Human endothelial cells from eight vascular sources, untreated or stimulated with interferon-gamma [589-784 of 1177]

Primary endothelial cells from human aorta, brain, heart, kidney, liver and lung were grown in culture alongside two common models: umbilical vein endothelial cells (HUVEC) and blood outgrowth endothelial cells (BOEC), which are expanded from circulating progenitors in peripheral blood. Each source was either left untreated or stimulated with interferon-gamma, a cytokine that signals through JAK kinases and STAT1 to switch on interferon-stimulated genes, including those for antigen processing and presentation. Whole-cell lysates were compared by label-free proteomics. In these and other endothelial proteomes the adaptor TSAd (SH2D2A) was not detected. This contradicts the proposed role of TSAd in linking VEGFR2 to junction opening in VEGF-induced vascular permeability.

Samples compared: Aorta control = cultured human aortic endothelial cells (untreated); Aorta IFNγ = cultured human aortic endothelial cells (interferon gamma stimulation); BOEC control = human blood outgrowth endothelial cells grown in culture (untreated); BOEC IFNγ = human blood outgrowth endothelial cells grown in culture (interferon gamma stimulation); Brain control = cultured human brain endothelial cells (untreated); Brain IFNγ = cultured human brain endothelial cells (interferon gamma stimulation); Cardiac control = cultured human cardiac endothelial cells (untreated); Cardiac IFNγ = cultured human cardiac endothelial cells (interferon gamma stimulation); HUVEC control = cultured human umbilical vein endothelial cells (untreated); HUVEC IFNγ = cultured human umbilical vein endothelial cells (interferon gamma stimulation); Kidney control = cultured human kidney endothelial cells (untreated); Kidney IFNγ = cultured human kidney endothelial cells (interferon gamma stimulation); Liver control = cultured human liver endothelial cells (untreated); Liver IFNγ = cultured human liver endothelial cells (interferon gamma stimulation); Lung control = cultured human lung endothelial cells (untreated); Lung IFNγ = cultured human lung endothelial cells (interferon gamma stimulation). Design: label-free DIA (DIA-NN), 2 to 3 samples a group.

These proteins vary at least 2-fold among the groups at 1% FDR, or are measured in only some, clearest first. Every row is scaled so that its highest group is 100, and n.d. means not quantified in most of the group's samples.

symbol	accession	description	Aorta control	Aorta IFNγ	BOEC control	BOEC IFNγ	Brain control	Brain IFNγ	Cardiac control	Cardiac IFNγ	HUVEC control	HUVEC IFNγ	Kidney control	Kidney IFNγ	Liver control	Liver IFNγ	Lung control	Lung IFNγ
FEN1	P39748	Flap endonuclease 1	71	69	29	28	100	98	40	37	75	78	81	79	35	41	85	88
METTL8	Q9H825	tRNA N(3)-cytidine methyltransferase METTL8, mitochondrial	80	50	29	26	100	61	66	44	48	27	67	48	61	52	66	56
SEPTIN4	O43236	Septin-4	56	37	84	82	30	28	44	59	100	71	31	22	66	64	45	30
BNIP3	Q12983	BCL2/adenovirus E1B 19 kDa protein-interacting protein 3	25	54	52	100	30	60	36	51	30	37	24	42	35	48	24	47
BACC1	Q8IXM2	BPTF-associated chromatin complex component 1	47	51	43	41	38	47	49	54	77	100	32	38	51	61	37	39
TDP1	Q9NUW8	Tyrosyl-DNA phosphodiesterase 1	80	68	32	32	100	86	41	50	64	64	62	70	47	40	64	50
WIPI1	Q5MNZ9	WD repeat domain phosphoinositide-interacting protein 1	38	42	98	90	36	41	84	86	59	56	53	56	100	88	60	60
ARHGEF6	Q15052	Rho guanine nucleotide exchange factor 6	44	49	54	52	31	28	76	100	83	85	40	37	58	44	49	34
ADAM10	O14672	Disintegrin and metalloproteinase domain-containing protein 10	51	45	91	100	47	43	75	80	64	58	58	60	72	61	55	57
JUN	P05412	Transcription factor Jun	100	73	69	56	100	69	86	43	58	25	69	54	58	47	97	50
NATD1	Q8N6N6	Protein NATD1	35	50	54	78	38	61	63	70	71	100	55	71	52	50	53	64
TMEM39B	Q9GZU3	Transmembrane protein 39B	72	88	54	40	55	62	65	100	76	68	68	80	70	27	73	87
GSDMD	P57764	Gasdermin-D	44	92	29	54	49	100	40	64	42	70	47	86	38	72	50	84
CEMIP2	Q9UHN6	Cell surface hyaluronidase CEMIP2	35	47	60	77	47	59	78	98	36	50	50	65	79	99	69	100
NFAT5	O94916	Nuclear factor of activated T-cells 5	64	55	34	26	51	59	49	52	64	59	72	67	100	78	58	67
HSPA4L	O95757	Heat shock 70 kDa protein 4L	82	63	69	59	88	74	78	68	41	32	100	86	58	46	70	64
CYB561	P49447	Transmembrane ascorbate-dependent reductase CYB561	38	28	100	57	51	36	48	32	87	82	57	36	33	34	55	25
POLA2	Q14181	DNA polymerase alpha subunit B	73	75	29	32	94	100	40	43	65	63	80	83	25	33	62	73
ARHGAP5	Q13017	Rho GTPase-activating protein 5	56	88	45	60	60	86	55	75	53	75	68	100	54	82	62	91
LTBP3	Q9NS15	Latent-transforming growth factor beta-binding protein 3	52	45	100	78	43	29	40	29	59	46	48	37	96	53	45	30
LGALS8	O00214	Galectin-8	61	78	44	45	71	89	58	70	76	100	60	81	71	83	57	71
CHD1L	Q86WJ1	Chromodomain-helicase-DNA-binding protein 1-like	91	92	49	38	100	91	52	52	87	85	60	53	58	70	56	53
ARHGAP28	Q9P2N2	Rho GTPase-activating protein 28	62	35	n.d.	n.d.	27	24	n.d.	32	100	62	78	43	n.d.	n.d.	61	31
SEMA3F	Q13275	Semaphorin-3F	85	94	45	48	89	100	37	55	42	79	56	80	33	48	64	72
TOX2	Q96NM4	TOX high mobility group box family member 2	64	55	39	72	62	50	65	56	27	35	71	67	100	80	53	33
DENND5A	Q6IQ26	DENN domain-containing protein 5A	36	68	24	60	32	64	31	58	37	53	50	100	35	59	35	68
JADE2	Q9NQC1	E3 ubiquitin-protein ligase Jade-2	26	97	n.d.	53	n.d.	100	61	78	n.d.	91	45	97	n.d.	98	45	82
SLC12A4	Q9UP95	Solute carrier family 12 member 4	53	47	100	90	51	40	63	57	53	40	49	44	84	71	49	49
TUBB4B/TUBB2A/TUBB2B	P68371	Tubulin beta-4B chain	24	35	36	53	38	39	100	71	59	56	41	46	47	52	29	30
DNMT1	P26358	DNA (cytosine-5)-methyltransferase 1	72	68	27	25	100	87	29	32	70	63	57	60	26	32	40	37
CTBP2	P56545	C-terminal-binding protein 2	66	63	50	42	72	69	67	60	100	92	59	54	62	61	64	50
NFYC	Q13952	Nuclear transcription factor Y subunit gamma	63	79	36	36	49	56	59	66	81	100	38	36	49	89	37	35
ENTPD6	O75354	Ectonucleoside triphosphate diphosphohydrolase 6	68	57	65	57	100	89	50	47	48	28	64	61	78	74	61	59
VRK1	Q99986	Serine/threonine-protein kinase VRK1	76	76	36	31	100	93	49	46	95	91	74	69	41	39	65	68
BEND3	Q5T5X7	BEN domain-containing protein 3	68	52	47	38	81	49	64	37	100	59	60	43	43	36	68	29
POLE3	Q9NRF9	DNA polymerase epsilon subunit 3	100	94	59	48	100	92	51	31	74	70	95	85	69	57	70	71
NRG1	Q02297	Pro-neuregulin-1, membrane-bound isoform	58	78	61	100	49	26	39	43	n.d.	n.d.	36	27	n.d.	n.d.	34	23
CEP131	Q9UPN4	Centrosomal protein of 131 kDa	100	94	38	40	88	83	57	53	66	65	90	88	46	51	94	96
JAK1	P23458	Tyrosine-protein kinase JAK1	48	55	67	100	50	57	51	73	43	48	52	71	52	58	58	74
CPXM2	Q8N436	Inactive carboxypeptidase-like protein X2	72	55	63	65	n.d.	n.d.	24	31	76	100	n.d.	n.d.	41	n.d.	n.d.	n.d.
ADAMTS4	O75173	A disintegrin and metalloproteinase with thrombospondin motifs 4	40	39	23	26	70	74	59	55	85	100	83	73	37	32	55	56
SLC41A3	Q96GZ6	Solute carrier family 41 member 3	65	68	97	84	40	36	74	76	80	84	52	46	99	100	50	53
POLR2H	P52434	DNA-directed RNA polymerases I, II, and III subunit RPABC3	56	74	37	40	48	70	65	79	65	100	36	37	38	80	39	43
ATP13A2	Q9NQ11	Polyamine-transporting ATPase 13A2	30	29	100	98	36	36	70	67	34	29	56	43	65	51	70	60
CD81	P60033	CD81 antigen	42	40	100	98	54	43	69	59	52	51	54	55	78	47	54	53
CYB5R1	Q9UHQ9	NADH-cytochrome b5 reductase 1	41	43	100	90	40	37	71	67	44	44	58	53	78	75	57	55
CBR3	O75828	Carbonyl reductase [NADPH] 3	62	100	29	38	43	72	33	47	36	52	44	66	32	43	30	47
PREX2	Q70Z35	Phosphatidylinositol 3,4,5-trisphosphate-dependent Rac exchanger 2 protein	50	38	83	61	57	46	67	44	100	65	55	41	63	35	44	36
FOXP4	Q8IVH2	Forkhead box protein P4	79	74	28	35	77	75	35	42	100	97	68	68	56	43	56	54
MAPK11	Q15759	Mitogen-activated protein kinase 11	60	56	100	97	41	37	78	67	48	48	68	62	76	84	88	76
C1RL	Q9NZP8	Complement C1r subcomponent-like protein	40	93	31	76	39	74	36	71	42	100	36	66	59	88	47	60
POLD1	P28340	DNA polymerase delta catalytic subunit	69	72	34	40	100	88	41	54	79	75	72	81	36	46	75	72
SIPA1L2	Q9P2F8	Signal-induced proliferation-associated 1-like protein 2	75	41	60	41	66	75	49	46	41	26	66	65	44	n.d.	77	100
MYO1E	Q12965	Unconventional myosin-Ie	40	53	80	100	46	59	48	58	44	60	53	72	44	58	58	74
LSS	P48449	Lanosterol synthase	48	41	100	87	43	40	99	89	42	41	60	61	91	84	66	66
RASAL2	Q9UJF2	Ras GTPase-activating protein nGAP	57	48	86	93	65	53	67	66	55	42	72	61	100	91	87	73
LAMB2	P55268	Laminin subunit beta-2	51	38	67	51	47	35	76	59	59	27	62	39	100	79	73	58
YAP1	P46937	Transcriptional coactivator YAP1	69	71	24	30	62	72	30	27	95	100	61	58	79	91	60	42
STAB1	Q9NY15	Stabilin-1	63	59	100	97	53	46	75	71	57	54	59	57	92	79	64	55
FLNC	Q14315	Filamin-C	53	47	87	79	67	64	65	63	39	38	69	65	93	100	60	50
TMEM120A	Q9BXJ8	Transmembrane protein 120A	28	42	46	58	27	31	36	45	32	31	40	46	85	100	31	35
GTPBP1	O00178	GTP-binding protein 1	66	87	46	73	71	96	61	87	73	100	67	94	50	83	58	82
GALC	P54803	Galactocerebrosidase	39	42	100	100	47	46	74	68	79	92	51	47	58	64	53	51
TUBB3	Q13509	Tubulin beta-3 chain	42	38	95	100	41	35	73	69	53	42	63	57	63	62	66	60
ROBO4	Q8WZ75	Roundabout homolog 4	40	28	100	74	38	32	83	57	42	33	54	41	42	31	65	48
PLEKHG5	O94827	Pleckstrin homology domain-containing family G member 5	74	60	58	56	60	51	72	54	55	52	79	69	48	39	100	90
REEP3	Q6NUK4	Receptor expression-enhancing protein 3	47	51	100	74	56	46	55	44	35	31	69	57	71	63	76	66
CALM1/CALM2/CALM3	P0DP23	Calmodulin-1	33	35	98	100	54	70	42	45	36	34	65	60	80	83	70	57
DDX39A	O00148	ATP-dependent RNA helicase DDX39A	79	75	42	41	100	94	64	65	88	93	76	74	45	60	69	70
ITGB3	P05106	Integrin beta-3	42	36	100	92	31	27	57	47	33	30	38	37	48	47	48	51
VAMP5	O95183	Vesicle-associated membrane protein 5	38	88	36	95	38	89	61	91	49	97	48	87	47	96	51	100
SLC44A2	Q8IWA5	Choline transporter-like protein 2	44	39	85	80	50	39	56	54	100	95	46	41	71	61	45	35
KALRN	O60229	Kalirin	24	46	55	41	33	31	56	53	72	92	36	42	100	94	62	72
HGFAC	Q04756	Hepatocyte growth factor activator serine protease	55	56	100	78	33	46	66	81	49	62	30	40	55	54	34	55
CDC42EP3	Q9UKI2	Cdc42 effector protein 3	100	69	67	24	82	67	80	42	65	62	69	53	78	54	84	48
MGST2	Q99735	Microsomal glutathione S-transferase 2	49	40	100	80	43	46	76	83	56	47	62	54	66	65	63	77
MRTFB	Q9ULH7	Myocardin-related transcription factor B	54	81	65	100	39	69	48	73	62	91	37	62	42	64	38	57
TUBB2A/TUBB2B	Q13885	Tubulin beta-2A chain	46	51	85	100	38	41	66	64	41	39	51	52	88	82	56	44
MOGS	Q13724	Mannosyl-oligosaccharide glucosidase	53	50	98	100	45	43	53	57	48	49	53	52	69	71	58	55
TXNL4A	P83876	Thioredoxin-like protein 4A	72	60	52	31	66	74	75	82	100	99	53	37	52	72	53	43
ACTG1	P63261	Actin, cytoplasmic 2	46	37	84	100	94	49	98	66	47	41	48	55	51	37	59	64
ATP2B4	P23634	Plasma membrane calcium-transporting ATPase 4	43	33	70	55	44	38	100	85	49	43	59	49	59	46	69	53
TOMM34	Q15785	Mitochondrial import receptor subunit TOM34	98	83	59	46	100	83	72	57	75	67	89	76	52	45	90	74
MAGI1	Q96QZ7	Membrane-associated guanylate kinase, WW and PDZ domain-containing protein 1	45	32	85	73	60	39	59	48	100	81	60	35	83	65	66	38
CACYBP	Q9HB71	Calcyclin-binding protein	82	83	48	40	83	95	82	87	99	100	71	64	54	77	70	62
SCARB1	Q8WTV0	Scavenger receptor class B member 1	84	53	95	63	98	75	72	37	73	47	100	62	57	38	89	42
PRMT1	Q99873	Protein arginine N-methyltransferase 1	68	67	60	42	71	78	80	81	100	97	59	42	67	85	65	57
DCK	P27707	Deoxycytidine kinase	76	75	36	36	84	100	41	59	80	70	63	70	42	44	75	63
SCD	O00767	Stearoyl-CoA desaturase	90	59	73	39	100	78	65	42	92	55	84	71	75	63	59	40
SPIN1	Q9Y657	Spindlin-1	73	51	30	32	74	72	58	44	100	94	66	64	50	47	75	74
RAC2	P15153	Ras-related C3 botulinum toxin substrate 2	87	77	82	79	83	78	76	68	30	29	75	82	66	73	81	100
MAGOH/MAGOHB	P61326	Protein mago nashi homolog	41	50	42	32	48	58	54	60	85	100	40	34	42	70	42	36
NME2P1/NME2	O60361	Putative nucleoside diphosphate kinase	62	58	94	74	72	63	83	80	51	48	80	73	91	100	82	79
RMDN3	Q96TC7	Regulator of microtubule dynamics protein 3	47	64	80	100	41	57	62	76	45	59	46	60	64	75	50	68
NOS3	P29474	Nitric oxide synthase 3	95	100	27	31	57	62	69	71	53	51	69	75	51	46	73	75
HMGB2	P26583	High mobility group protein B2	72	70	30	31	89	96	40	36	81	100	71	71	40	39	52	53
DHRS7	Q9Y394	Dehydrogenase/reductase SDR family member 7	46	42	100	95	43	42	62	64	44	44	68	58	69	68	62	65
CTSB	P07858	Cathepsin B	38	42	100	96	31	32	77	78	32	36	36	38	47	49	49	54
RIF1	Q5UIP0	Telomere-associated protein RIF1	79	94	32	46	95	100	43	51	76	86	69	76	38	53	61	60
WDR45	Q9Y484	WD repeat domain phosphoinositide-interacting protein 4	45	91	48	66	44	68	55	100	54	95	48	68	35	82	55	76
THSD4	Q6ZMP0	Thrombospondin type-1 domain-containing protein 4	35	37	87	100	29	29	47	47	30	28	36	37	40	41	52	54
CRACD	Q6ZU35	Capping protein-inhibiting regulator of actin dynamics	50	60	n.d.	n.d.	43	26	70	30	73	44	100	63	26	n.d.	80	74
LIG1	P18858	DNA ligase 1	85	69	34	28	100	76	43	31	75	60	67	65	32	28	61	53
ERO1B	Q86YB8	ERO1-like protein beta	46	58	85	95	28	29	70	70	71	100	39	50	50	69	51	40
ST3GAL1	Q11201	CMP-N-acetylneuraminate-beta-galactosamide-alpha-2,3-sialyltransferase 1	48	48	99	100	55	44	50	45	55	35	64	50	77	92	79	76
MMP14	P50281	Matrix metalloproteinase-14	73	46	84	56	77	47	81	60	64	41	96	56	78	56	100	64
RPA1	P27694	Replication protein A 70 kDa DNA-binding subunit	77	76	52	36	79	80	66	74	90	100	65	65	65	67	66	63
FHL3	Q13643	Four and a half LIM domains protein 3	35	37	69	100	27	29	74	72	37	41	25	33	45	41	33	40
FZD6	O60353	Frizzled-6	63	60	100	90	50	45	67	57	53	48	58	56	77	62	64	59
PPP2R5B	Q15173	Serine/threonine-protein phosphatase 2A 56 kDa regulatory subunit beta isoform	30	38	95	100	32	41	57	80	38	47	44	64	73	80	62	85
NBEAL2	Q6ZNJ1	Neurobeachin-like protein 2	67	65	49	56	83	83	75	76	63	59	98	100	47	45	82	85
CYB5R3	P00387	NADH-cytochrome b5 reductase 3	48	50	91	92	44	49	73	75	50	50	58	60	100	80	47	54
RAB31	Q13636	Ras-related protein Rab-31	55	73	43	57	58	73	51	65	39	52	61	82	72	100	63	79
ATP6V0C	P27449	V-type proton ATPase 16 kDa proteolipid subunit c	38	37	100	88	62	58	63	75	45	48	75	77	73	87	62	64
TMEM87B	Q96K49	Transmembrane protein 87B	61	66	83	100	55	67	58	67	43	40	64	85	88	82	61	76
SNX25	Q9H3E2	Sorting nexin-25	43	46	62	60	33	48	49	47	46	52	48	43	89	100	35	55
LTBP1	Q14766	Latent-transforming growth factor beta-binding protein 1	99	100	53	71	72	58	32	26	78	64	41	40	59	61	48	42
KCTD15	Q96SI1	BTB/POZ domain-containing protein KCTD15	55	91	41	40	69	81	52	54	58	100	54	61	27	45	55	60
ASRGL1	Q7L266	Isoaspartyl peptidase/L-asparaginase	45	45	39	42	44	54	68	68	88	100	60	72	99	95	61	74
DUSP23	Q9BVJ7	Dual specificity protein phosphatase 23	74	69	57	57	100	93	40	40	88	84	48	48	66	63	56	60
LAMTOR2	Q9Y2Q5	Ragulator complex protein LAMTOR2	53	52	50	43	42	50	69	73	100	98	44	33	65	74	45	32
ST6GAL1	P15907	Beta-galactoside alpha-2,6-sialyltransferase 1	50	71	41	100	32	51	34	64	66	95	37	67	71	89	38	70
MYO1G/MYO1D	B0I1T2	Unconventional myosin-Ig	39	50	89	100	31	30	85	54	47	39	48	35	52	38	45	52
POLD2	P49005	DNA polymerase delta subunit 2	62	69	34	39	100	95	45	48	71	75	71	77	45	50	73	79
ABITRAM	Q9NX38	Protein Abitram	76	76	35	49	94	69	67	63	100	80	63	63	56	38	63	67
OLFML3	Q9NRN5	Olfactomedin-like protein 3	36	36	100	99	40	41	55	79	31	52	45	53	71	73	36	63
SIRPB1/SIRPA	O00241	Signal-regulatory protein beta-1	58	41	62	54	56	36	65	50	58	36	57	38	100	66	56	65
STK17A	Q9UEE5	Serine/threonine-protein kinase 17A	98	71	98	86	87	73	100	81	51	29	77	66	90	78	96	84
PNPLA6	Q8IY17	Patatin-like phospholipase domain-containing protein 6	53	51	100	99	55	54	73	70	50	44	75	71	80	80	69	70
FRG1	Q14331	Protein FRG1	67	67	41	41	81	85	49	55	86	100	63	65	45	54	58	57
ALG1	Q9BT22	Chitobiosyldiphosphodolichol beta-mannosyltransferase	60	58	100	91	55	46	63	66	49	48	70	63	62	63	65	61
APLP2	Q06481	Amyloid beta precursor like protein 2	67	57	100	93	74	60	69	65	39	31	94	87	78	67	99	81
MED11	Q9P086	Mediator of RNA polymerase II transcription subunit 11	67	75	31	36	54	47	72	77	100	86	37	42	38	71	41	37
UBTD2/UBTD1	Q8WUN7	Ubiquitin domain-containing protein 2	75	49	80	63	69	45	82	49	74	55	78	56	67	49	100	60
RHBDF1	Q96CC6	Inactive rhomboid protein 1	40	37	86	74	46	34	66	60	43	45	69	60	51	50	100	89
MPP1	Q00013	55 kDa erythrocyte membrane protein	50	37	97	71	66	53	87	75	48	41	80	72	100	84	87	77
GCLM	P48507	Glutamate--cysteine ligase regulatory subunit	66	91	62	75	80	100	52	55	46	59	74	88	55	69	69	85
PDE8A	O60658	High affinity cAMP-specific and IBMX-insensitive 3',5'-cyclic phosphodiesterase 8A	53	38	100	90	50	36	58	53	53	42	60	47	92	97	65	63
RCC2	Q9P258	Protein RCC2	70	60	35	34	63	68	45	46	95	100	51	50	40	40	41	41
PSIP1	O75475	PC4 and SFRS1-interacting protein	60	63	39	42	73	84	33	45	75	100	51	58	32	40	45	43
TLE1	Q04724	Transducin-like enhancer protein 1	62	37	74	41	70	48	100	52	98	70	55	37	82	49	83	50
IL13RA1	P78552	Interleukin-13 receptor subunit alpha-1	62	44	56	100	41	30	58	51	56	35	58	33	56	49	53	47
PALM2AKAP2	Q9Y2D5	PALM2-AKAP2 fusion protein	33	53	62	100	33	48	58	67	30	51	41	54	43	55	59	76
PLA2G4A	P47712	Cytosolic phospholipase A2	67	80	48	56	64	69	26	33	82	90	48	53	84	100	35	46
ARFGEF3	Q5TH69	Brefeldin A-inhibited guanine nucleotide-exchange protein 3	84	72	48	49	100	83	37	47	59	45	90	75	41	29	95	77
CD276	Q5ZPR3	CD276 antigen	53	43	64	54	68	41	88	60	46	35	100	59	79	56	98	58
CADPS2	Q86UW7	Calcium-dependent secretion activator 2	57	94	43	78	56	100	54	84	52	87	55	91	63	86	36	67
COX6A1	P12074	Cytochrome c oxidase subunit 6A1, mitochondrial	63	59	58	46	73	78	60	61	44	62	90	81	81	100	74	62
PTPRM	P28827	Receptor-type tyrosine-protein phosphatase mu	49	40	99	80	53	36	100	77	61	56	76	54	52	39	97	73
RTP4	Q96DX8	Receptor-transporting protein 4	n.d.	40	n.d.	49	n.d.	31	n.d.	100	n.d.	44	n.d.	38	n.d.	70	n.d.	59
HYAL2	Q12891	Hyaluronidase-2	68	46	92	66	70	45	70	45	58	39	79	46	56	33	100	65
UCK2	Q9BZX2	Uridine-cytidine kinase 2	100	67	66	31	97	63	72	51	92	56	64	41	73	50	62	38
SMARCA2	P51531	SWI/SNF-related matrix-associated actin-dependent regulator of chromatin subfamily A member 2	67	80	38	40	69	80	49	59	88	100	59	70	54	58	63	69
RNF170	Q96K19	E3 ubiquitin-protein ligase RNF170	41	52	100	97	47	43	70	72	43	41	65	61	88	91	60	51
RFC1	P35251	Replication factor C subunit 1	78	92	33	50	92	100	43	54	83	98	72	84	46	60	61	71
TMEM245	Q9H330	Transmembrane protein 245	44	49	100	96	47	41	64	58	49	44	46	48	68	68	41	37
TMCC3	Q9ULS5	Transmembrane and coiled-coil domain protein 3	71	68	43	30	87	65	73	59	100	97	79	70	88	73	82	64
MCL1	Q07820	Induced myeloid leukemia cell differentiation protein Mcl-1	71	92	70	76	51	66	79	100	43	96	59	80	63	80	49	82
TNFRSF1B	P20333	Tumor necrosis factor receptor superfamily member 1B	67	72	71	79	46	55	46	69	79	100	42	55	27	37	27	40
PRNP	P04156	Major prion protein	34	29	100	78	63	64	68	41	54	44	67	53	90	69	56	56
C1QTNF5	Q9BXJ0	Complement C1q tumor necrosis factor-related protein 5	72	48	38	28	65	36	87	63	100	99	79	62	80	62	62	42
MCMBP	Q9BTE3	Mini-chromosome maintenance complex-binding protein	75	91	41	52	81	100	47	52	55	63	66	86	52	57	67	79
AGA	P20933	N(4)-(beta-N-acetylglucosaminyl)-L-asparaginase	61	60	93	100	40	44	81	79	56	70	57	52	73	65	49	53
HABP2	Q14520	Factor VII-activating protease	39	40	85	100	44	53	76	97	39	54	63	51	42	53	34	47
CARS2	Q9HA77	Probable cysteine--tRNA ligase, mitochondrial	84	75	100	94	86	73	90	99	44	36	94	95	94	93	100	83
SLC9A1	P19634	Sodium/hydrogen exchanger 1	47	45	100	84	51	47	71	74	42	44	60	59	48	50	46	52
LAMB1	P07942	Laminin subunit beta-1	58	57	100	88	47	45	63	57	54	40	52	50	70	61	58	55
AXL	P30530	Tyrosine-protein kinase receptor UFO	70	61	40	57	98	100	35	43	29	35	55	74	31	33	39	60
BOK	Q9UMX3	Bcl-2-related ovarian killer protein	38	35	88	100	47	43	61	55	41	41	53	50	65	59	56	59
LPIN1	Q14693	Phosphatidate phosphatase LPIN1	58	76	60	79	55	84	58	74	49	76	82	100	45	71	65	82
ANO6	Q4KMQ2	Anoctamin-6	46	42	100	94	41	39	61	60	52	48	53	49	58	61	53	54
GNPTAB	Q3T906	N-acetylglucosamine-1-phosphotransferase subunits alpha/beta	85	64	88	74	67	70	74	80	44	35	78	100	56	54	87	74
EZH2	Q15910	Histone-lysine N-methyltransferase EZH2	69	71	34	44	90	100	43	51	81	73	61	67	28	37	48	44
C8orf33	Q9H7E9	UPF0488 protein C8orf33	99	100	46	43	98	84	68	53	100	95	92	80	64	73	86	86
PHLDB1	Q86UU1	Pleckstrin homology-like domain family B member 1	87	59	100	90	76	49	82	67	72	43	93	64	81	54	94	79
CAV2	P51636	Caveolin-2	34	36	100	96	44	45	50	49	43	38	54	57	63	61	52	51
SHFL	Q9NUL5	Shiftless antiviral inhibitor of ribosomal frameshifting protein	46	89	60	97	44	89	53	73	51	86	65	100	70	100	64	88
RTN4	Q9NQC3	Reticulon-4	42	40	100	77	45	48	63	60	32	35	41	38	82	75	39	40
CBR1	P16152	Carbonyl reductase [NADPH] 1	64	74	50	51	57	68	69	74	37	42	75	88	96	100	79	82
ACTBL2	Q562R1	Beta-actin-like protein 2	47	44	86	100	54	51	85	66	56	74	42	46	78	85	52	54
RRBP1	Q9P2E9	Ribosome-binding protein 1	59	55	100	98	55	49	62	60	51	49	58	54	73	66	65	55
KDSR	Q06136	3-ketodihydrosphingosine reductase	63	85	58	64	51	74	67	92	54	100	41	53	77	95	54	64
C15orf39	Q6ZRI6	Uncharacterized protein C15orf39	100	77	33	33	68	73	43	57	64	95	57	58	61	46	98	82
PLCD1	P51178	1-phosphatidylinositol 4,5-bisphosphate phosphodiesterase delta-1	55	52	44	43	33	34	100	94	75	71	48	40	62	57	54	47
STAG1	Q8WVM7	Cohesin subunit SA-1	80	77	38	34	82	76	50	49	100	93	66	69	49	43	60	57
GPR180	Q86V85	Integral membrane protein GPR180	40	54	91	78	45	47	100	84	79	60	40	32	62	99	44	47
CIR1	Q86X95	Corepressor interacting with RBPJ 1	53	95	50	79	66	100	50	72	64	83	60	96	49	99	61	81
POLB	P06746	DNA polymerase beta	65	65	38	39	69	86	51	43	92	100	65	67	59	55	67	68
PECAM1	P16284	Platelet endothelial cell adhesion molecule	59	51	94	81	51	40	100	77	71	53	54	43	58	54	67	55
ENOPH1	Q9UHY7	Enolase-phosphatase E1	73	70	68	49	68	67	99	100	95	92	55	42	68	94	61	40
ABLIM1	O14639	Actin-binding LIM protein 1	50	52	97	100	34	34	92	92	74	82	57	56	76	66	60	55
PDS5B	Q9NTI5	Sister chromatid cohesion protein PDS5 homolog B	80	88	42	49	80	90	52	61	87	100	81	89	45	52	69	72
UHRF2	Q96PU4	E3 ubiquitin-protein ligase UHRF2	92	78	56	44	88	85	53	50	91	100	83	83	48	46	93	92
THAP12	O43422	52 kDa repressor of the inhibitor of the protein kinase	62	71	38	54	96	80	65	78	100	97	81	87	41	54	90	75
IKBIP	Q70UQ0	Inhibitor of nuclear factor kappa-B kinase-interacting protein	58	55	100	94	41	43	69	64	38	40	44	44	79	73	47	47
CACNA2D1	P54289	Voltage-dependent calcium channel subunit alpha-2/delta-1	52	65	57	100	32	40	52	62	36	50	41	58	44	51	36	45